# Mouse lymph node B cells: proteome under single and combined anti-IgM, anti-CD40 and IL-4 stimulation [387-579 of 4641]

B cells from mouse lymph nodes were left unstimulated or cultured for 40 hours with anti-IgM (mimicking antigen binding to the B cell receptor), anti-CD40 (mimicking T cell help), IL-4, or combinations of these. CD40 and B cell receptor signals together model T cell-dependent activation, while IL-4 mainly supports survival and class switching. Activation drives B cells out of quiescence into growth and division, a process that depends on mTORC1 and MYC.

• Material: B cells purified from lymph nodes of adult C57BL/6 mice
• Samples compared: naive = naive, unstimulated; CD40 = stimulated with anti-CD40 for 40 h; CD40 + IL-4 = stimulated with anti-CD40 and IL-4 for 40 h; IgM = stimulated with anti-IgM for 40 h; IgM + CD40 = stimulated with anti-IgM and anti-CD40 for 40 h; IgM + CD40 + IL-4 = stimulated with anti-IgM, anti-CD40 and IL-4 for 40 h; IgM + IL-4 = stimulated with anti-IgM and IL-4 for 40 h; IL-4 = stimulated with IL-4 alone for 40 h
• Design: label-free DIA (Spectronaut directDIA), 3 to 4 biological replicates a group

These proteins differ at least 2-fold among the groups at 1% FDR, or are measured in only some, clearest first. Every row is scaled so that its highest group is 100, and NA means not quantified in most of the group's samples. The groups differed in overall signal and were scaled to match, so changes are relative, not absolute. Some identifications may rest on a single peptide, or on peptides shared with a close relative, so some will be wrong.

gene_name,protein,naive,CD40,CD40 + IL-4,IgM,IgM + CD40,IgM + CD40 + IL-4,IgM + IL-4,IL-4
Nr4a3,Nuclear receptor subfamily 4 group A member 3,NA,15,3,49,66,100,63,9
Park7,Parkinson disease protein 7 homolog,100,71,31,38,35,24,20,41
Rcn3,Reticulocalbin-3,33,37,47,13,3,17,35,100
Arid5a,AT-rich interactive domain-containing protein 5A,10,7,100,4,21,13,13,27
Rbpj,Recombining binding protein suppressor of hairless,18,21,52,44,40,100,95,41
H2-Aa,"H-2 class II histocompatibility antigen, A-B alpha chain",20,47,55,19,18,40,48,100
Cotl1,Coactosin-like protein,100,97,29,35,31,24,21,47
Higd1a,"HIG1 domain family member 1A, mitochondrial",9,22,31,68,100,74,46,14
Rdh11,Retinol dehydrogenase 11,19,17,51,31,49,100,73,37
Tmem123,Porimin,31,35,53,11,14,11,12,100
Cmah,Cytidine monophosphate-N-acetylneuraminic acid hydroxylase,100,51,12,15,10,8,9,26
Haao,"3-hydroxyanthranilate 3,4-dioxygenase",100,81,23,22,17,13,15,45
Mrfap1,MORF4 family-associated protein 1,34,12,100,70,93,73,82,51
Pdcd1,Programmed cell death protein 1,NA,NA,8,100,76,68,68,13
Coq8b,"Atypical kinase COQ8B, mitochondrial",7,22,93,46,48,63,100,57
Glce,D-glucuronyl C5-epimerase,NA,5,52,13,13,74,100,60
Adap1,E9ArfGAP with dual PH domains 1,100,77,60,29,60,17,10,22
Chtf18,Chromosome transmission fidelity protein 18 homolog,NA,17,88,100,90,95,97,27
Zc3h12a,Endoribonuclease ZC3H12A,100,75,19,23,24,6,7,31
Q9D937,Uncharacterized protein C11orf98 homolog,100,59,16,42,40,23,16,34
Irf2bpl,Probable E3 ubiquitin-protein ligase IRF2BPL,100,59,18,50,42,17,16,29
Ifi30,Gamma-interferon-inducible lysosomal thiol reductase,32,50,73,15,23,21,17,100
Lmnb2,Lamin-B2,100,75,26,29,23,19,19,52
Rad54l,DNA repair and recombination protein RAD54-like,NA,9,73,73,87,98,100,23
Dnph1,5-hydroxymethyl-dUMP N-hydrolase,NA,14,43,62,100,80,52,9
Aven,Cell death regulator Aven,13,56,83,79,96,100,96,58
Rif1,Telomere-associated protein RIF1,17,27,100,78,89,94,86,35
Dffb,DNA fragmentation factor subunit beta,100,43,23,15,13,12,13,39
Brca1,Breast cancer type 1 susceptibility protein homolog,NA,4,89,53,62,74,100,10
H1-4,Histone H1.4,100,65,17,25,20,17,14,30
Tubal3,Tubulin alpha chain-like 3,8,79,68,100,90,84,77,40
Pisd,"Phosphatidylserine decarboxylase proenzyme, mitochondrial",11,36,55,92,100,80,70,38
Arhgap26,Rho GTPase-activating protein 26,100,61,28,24,21,13,15,67
Ezr,Ezrin,100,72,30,43,33,19,23,47
Prkd2,Serine/threonine-protein kinase D2,100,70,47,31,25,20,24,76
H2bc21,Histone H2B type 2-E,86,100,19,31,19,13,9,38
Nampt,Nicotinamide phosphoribosyltransferase,15,26,39,78,100,100,82,24
Mug1,Murinoglobulin-1,23,100,11,14,12,5,4,15
Mdh1,"Malate dehydrogenase, cytoplasmic",100,74,27,33,26,22,23,55
Junb,Transcription factor JunB,7,23,50,39,100,88,47,6
RtcA,RNA 3'-terminal phosphate cyclase,100,51,18,30,33,24,20,28
Spi1,Transcription factor PU.1,100,66,25,21,17,9,13,49
Wdr26,WD repeat-containing protein 26,18,22,59,35,28,61,66,100
Hat1,Histone acetyltransferase type B catalytic subunit,18,34,57,86,100,94,83,32
Irf4,Interferon regulatory factor 4,17,51,38,89,100,54,46,19
Prim1,DNA primase small subunit,13,26,69,93,100,77,82,30
Arhgap5,Rho GTPase-activating protein 5,NA,NA,71,3,5,68,100,45
Itih3,Inter-alpha-trypsin inhibitor heavy chain H3,58,100,19,10,11,8,7,35
Morf4l2,Mortality factor 4-like protein 2,14,35,83,77,100,74,74,36
Nolc1,Nucleolar and coiled-body phosphoprotein 1,19,52,86,83,99,100,88,45
Dhfr,Dihydrofolate reductase,13,34,64,100,99,87,79,27
Igf2,Insulin-like growth factor 2,62,100,13,12,13,8,5,18
Slc17a5,Sialin,NA,NA,35,7,NA,75,100,57
Cnnm3,Metal transporter CNNM3,13,40,63,100,65,64,94,68
Tmem154,Transmembrane protein 154,NA,98,44,100,62,7,28,40
Ca2,Carbonic anhydrase 2,100,84,18,35,35,14,16,45
Phlpp1,PH domain leucine-rich repeat-containing protein phosphatase 1,NA,6,34,100,92,69,63,31
Kifc1,Kinesin-like protein KIFC1,15,22,76,100,93,87,77,29
Traf5,TNF receptor-associated factor 5,100,65,33,39,39,18,27,91
Mrm3,"rRNA methyltransferase 3, mitochondrial",17,36,79,86,95,100,100,47
Pnkp,Bifunctional polynucleotide phosphatase/kinase,100,58,25,28,24,23,22,46
Pms1,"Q8PMS1 homolog 1, mismatch repair system component",14,34,56,79,100,85,67,19
Poll,DNA polymerase lambda,100,18,4,NA,NA,NA,1,18
Ube2t,Ubiquitin-conjugating enzyme E2 T,90,56,19,97,100,53,28,16
Impdh2,Inosine-5'-monophosphate dehydrogenase 2,18,39,58,84,100,81,68,28
Stk10,Serine/threonine-protein kinase 10,100,78,34,35,27,21,25,63
Epsti1,Epithelial-stromal interaction protein 1,100,44,25,8,12,9,14,51
Acaa2,"3-ketoacyl-CoA thiolase, mitochondrial",100,60,23,40,29,21,23,43
Tnfaip3,Tumor necrosis factor alpha-induced protein 3,9,31,100,16,55,47,31,53
Tti2,TELO2-interacting protein 2,10,38,77,76,88,91,100,56
Slc7a1,High affinity cationic amino acid transporter 1,16,39,83,70,100,100,71,24
Itpkb,B2Kinase,100,62,93,21,10,30,36,84
Fasn,Fatty acid synthase,21,46,98,66,92,100,86,63
Mapk12,Mitogen-activated protein kinase 12,100,39,12,7,4,NA,8,42
Taldo1,Transaldolase,100,64,30,34,27,25,27,53
Aen,Apoptosis-enhancing nuclease,NA,9,76,43,79,100,84,41
Sun2,SUN domain-containing protein 2,100,71,35,38,24,23,26,69
Gfm1,"Elongation factor G, mitochondrial",20,44,68,86,99,100,81,40
Clec2i,C-type lectin domain family 2 member I,10,17,22,45,25,70,100,14
Sema4d,Semaphorin-4D,100,53,51,25,19,22,31,69
Coro7,Coronin-7,100,81,44,38,30,23,27,76
Snx8,Sorting nexin-8,47,18,76,14,15,23,22,100
Ivd,"Isovaleryl-CoA dehydrogenase, mitochondrial",100,77,30,36,29,21,21,56
Atg16l2,Protein Atg16l2,100,21,8,17,13,11,11,13
Rhof,Rho-related GTP-binding protein RhoF,100,42,15,21,21,19,14,24
Dynll2,"Dynein light chain 2, cytoplasmic",50,37,19,100,87,44,25,17
Lrch4,Leucine-rich repeat and calponin homology domain-containing protein 4,100,89,53,40,36,22,24,66
Ttc27,Tetratricopeptide repeat protein 27,18,45,64,92,95,100,98,42
Tfap4,Q9Activator protein 4,5,49,99,53,88,76,100,27
Larp1,La-related protein 1,21,50,95,76,99,98,100,72
Plac8,Placenta-specific gene 8 protein,21,35,21,14,16,8,12,100
Tmem63a,Mechanosensitive cation channel TMEM63A,100,39,41,NA,5,18,16,88
Fbln1,Fibulin-1,68,100,15,10,9,7,7,31
Ubac2,Ubiquitin-associated domain-containing protein 2,58,100,12,28,18,11,14,30
Klhl25,Kelch-like protein 25,NA,5,61,43,27,100,99,47
Timm9,Mitochondrial import inner membrane translocase subunit Tim9,29,15,58,90,100,76,59,59
P4ha1,Prolyl 4-hydroxylase subunit alpha-1,NA,4,45,32,74,100,89,7
Nop2,28S rRNA (cytosine-C(5))-methyltransferase,23,43,86,75,92,100,87,51
Rpl13a,Large ribosomal subunit protein uL13,16,48,67,100,95,91,82,50
Dpcd,Protein DPCD,8,31,63,97,100,98,84,37
Crem,cAMP-responsive element modulator,100,44,21,31,29,22,17,21
Arap1,"Arf-GAP with Rho-GAP domain, ANK repeat and PH domain-containing protein 1",100,58,39,23,22,24,28,71
Dhdds,Dehydrodolichyl diphosphate synthase complex subunit Dhdds,4,9,100,51,90,95,95,38
Parp1,Poly [ADP-ribose] polymerase 1,100,73,31,29,25,21,20,44
H1-6,Histone H1t,9,7,3,3,2,3,2,100
Blvrb,Flavin reductase (NADPH),100,66,35,25,21,20,19,55
Itih2,Inter-alpha-trypsin inhibitor heavy chain H2,43,100,15,10,10,7,6,22
Nufip2,FMR1-interacting protein NUFIP2,18,38,70,82,100,97,89,38
Noc3l,Nucleolar complex protein 3 homolog,19,41,89,74,95,100,96,54
Btla,B- and T-lymphocyte attenuator,93,100,30,35,32,20,20,59
Bcat1,"Branched-chain-amino-acid aminotransferase, cytosolic",NA,11,23,41,71,100,61,8
Cenpa,Histone H3-like centromeric protein A,100,68,15,42,32,20,15,29
Cdc123,Translation initiation factor eIF2 assembly protein,18,50,61,91,100,89,73,41
Wdr59,GATOR2 complex protein WDR59,29,27,96,14,11,74,100,94
Vim,Vimentin,100,65,29,22,17,22,19,54
Mgmt,Methylated-DNA--protein-cysteine methyltransferase,100,62,40,16,6,23,36,45
Rpl27a,Large ribosomal subunit protein uL15,23,56,65,100,100,89,72,54
Gspt2,Eukaryotic peptide chain release factor GTP-binding subunit ERF3B,21,51,86,92,86,97,100,62
Gimap8,GTPase IMAP family member 8,100,76,36,26,22,26,28,62
F13a1,Coagulation factor XIII A chain,5,50,100,23,20,7,5,89
Sema4b,Semaphorin-4B,62,100,48,NA,10,29,42,72
Casp8ap2,CASP8-associated protein 2,NA,9,93,52,72,94,100,29
Dlgap5,Disks large-associated protein 5,NA,13,62,100,95,95,86,21
Gbp4,Guanylate-binding protein 4,100,62,43,19,18,16,19,68
Bcl9l,B-cell CLL/lymphoma 9-like protein,54,50,100,NA,7,11,25,94
Nme3,Nucleoside diphosphate kinase 3,100,72,42,32,19,21,30,89
Tmem176b,Transmembrane protein 176B,NA,NA,100,NA,NA,11,1,NA
Arhgap11a,Rho GTPase-activating protein 11A,NA,10,64,91,100,76,79,18
Rilpl2,RILP-like protein 2,NA,24,24,100,80,86,77,19
Ighv3-6,Ig heavy chain V region 3-6,81,65,61,19,14,15,22,100
Gtse1,G2 and S phase-expressed protein 1,NA,8,87,62,89,100,89,NA
Rdh12,Retinol dehydrogenase 12,100,55,16,22,16,10,9,29
Cep135,Centrosomal protein of 135 kDa,100,28,8,10,5,3,5,19
Picalm,Phosphatidylinositol-binding clathrin assembly protein,76,41,51,25,23,36,42,100
Lsp1,Lymphocyte-specific protein 1,88,100,29,63,51,24,26,61
Acot7,Cytosolic acyl coenzyme A thioester hydrolase,14,35,55,100,97,86,83,37
Nek3,Serine/threonine-protein kinase Nek3,100,60,54,6,5,7,10,47
Lactb,"Serine beta-lactamase-like protein LACTB, mitochondrial",100,81,27,51,43,23,22,59
Add3,Gamma-adducin,100,70,22,44,31,28,29,53
Clpb,Mitochondrial disaggregase,5,17,100,36,48,74,96,54
Srpk3,SRSF protein kinase 3,100,70,17,18,9,5,8,43
Arhgap25,Rho GTPase-activating protein 25,100,90,41,35,30,24,24,66
Iigp1,Interferon-inducible GTPase 1,NA,NA,100,2,77,73,89,24
Myo18a,Unconventional myosin-XVIIIa,100,72,31,40,23,21,27,58
Dglucy,"D-glutamate cyclase, mitochondrial",100,81,76,21,8,18,22,67
Ndc80,Kinetochore protein NDC80 homolog,NA,9,59,100,83,80,84,18
Wdr81,WD repeat-containing protein 81,100,57,42,22,16,24,35,79
Cenpt,Centromere protein T,5,NA,95,NA,7,29,100,82
Tmem167a,Protein kish-A,17,90,60,100,95,84,63,46
Prr14,Proline-rich protein 14,100,78,25,15,18,14,17,48
Prrc2b,Protein PRRC2B,8,25,96,76,100,86,88,40
Hps1,BLOC-3 complex member HPS1,100,NA,68,4,NA,59,55,74
Sirpa,Tyrosine-protein phosphatase non-receptor type substrate 1,NA,7,8,100,33,36,51,19
Fam107b,Protein FAM107B,88,100,27,42,40,20,19,39
Oas1a,2'-5'-oligoadenylate synthase 1A,48,31,68,12,16,24,26,100
H1-3,Histone H1.3,100,99,26,43,31,25,21,43
Gripap1,GRIP1-associated protein 1,100,58,29,32,25,22,26,48
Firrm,FIGNL1-interacting regulator of recombination and mitosis,NA,10,75,54,86,100,88,4
F2,Prothrombin,67,100,22,14,12,8,8,35
Ankrd17,Ankyrin repeat domain-containing protein 17,21,47,85,76,85,98,100,54
Rabgap1l,Rab GTPase-activating protein 1-like,15,28,27,100,70,53,48,28
Smug1,Single-strand selective monofunctional uracil DNA glycosylase,100,60,3,NA,NA,NA,NA,18
Zcchc9,Zinc finger CCHC domain-containing protein 9,11,15,86,35,47,65,100,28
Camk1d,Calcium/calmodulin-dependent protein kinase type 1D,100,70,32,25,20,18,15,55
Tmem43,Transmembrane protein 43,100,82,32,39,28,23,21,55
Mt2,Metallothionein-2,7,22,26,7,10,55,100,22
Kdm5c,Lysine-specific demethylase 5C,12,16,63,58,82,100,95,28
Csk,Tyrosine-protein kinase CSK,100,80,36,41,32,24,27,63
Dock10,Dedicator of cytokinesis protein 10,29,24,88,15,19,43,42,100
Hdlbp,Vigilin,23,46,72,79,92,100,84,49
Nucb2,Nucleobindin-2,66,100,60,78,73,21,13,60
Eef1b,Elongation factor 1-beta,21,60,81,94,100,98,87,60
Wdr62,WD repeat-containing protein 62,NA,7,67,57,58,63,100,10
Egr2,E3 SUMO-protein ligase EGR2,NA,4,37,18,12,90,100,52
Cobll1,Cordon-bleu protein-like 1,100,59,33,29,23,19,25,67
Chchd4,Mitochondrial intermembrane space import and assembly protein 40,14,74,35,85,100,84,52,22
Otulin,Ubiquitin thioesterase otulin,41,46,100,19,25,50,38,80
Pitpnm1,Membrane-associated phosphatidylinositol transfer protein 1,100,54,20,9,11,16,16,43
Phf1,PHD finger protein 1,100,42,8,NA,NA,NA,NA,27
Srfbp1,Serum response factor-binding protein 1,15,25,100,42,68,87,99,66
Hbb-b1,Hemoglobin subunit beta-1,54,100,24,25,16,15,13,28
Ctps1,CTP synthase 1,18,36,72,87,100,97,90,41
Flna,Filamin-A,100,77,43,31,28,23,23,72
Anxa5,Annexin A5,100,70,21,36,28,28,25,38
Etf1,Eukaryotic peptide chain release factor subunit 1,23,50,52,97,100,89,67,37
Dipk1a,Divergent protein kinase domain 1A,61,41,37,12,NA,7,6,100
Coro1a,Coronin-1A,98,100,44,46,32,25,28,82
Dna2,DNA replication ATP-dependent helicase/nuclease DNA2,NA,NA,54,45,100,72,53,5
Espl1,Separin,NA,3,58,78,100,82,80,5
Chek1,Serine/threonine-protein kinase Chk1,NA,16,68,90,100,75,68,15
Nt5dc2,A0A2I35'-nucleotidase domain containing 2,NA,NA,84,42,64,98,100,6
Shisa8,Protein shisa-8,NA,23,10,100,82,46,40,NA
Bub1b,Mitotic checkpoint serine/threonine-protein kinase BUB1 beta,NA,10,46,100,83,65,68,16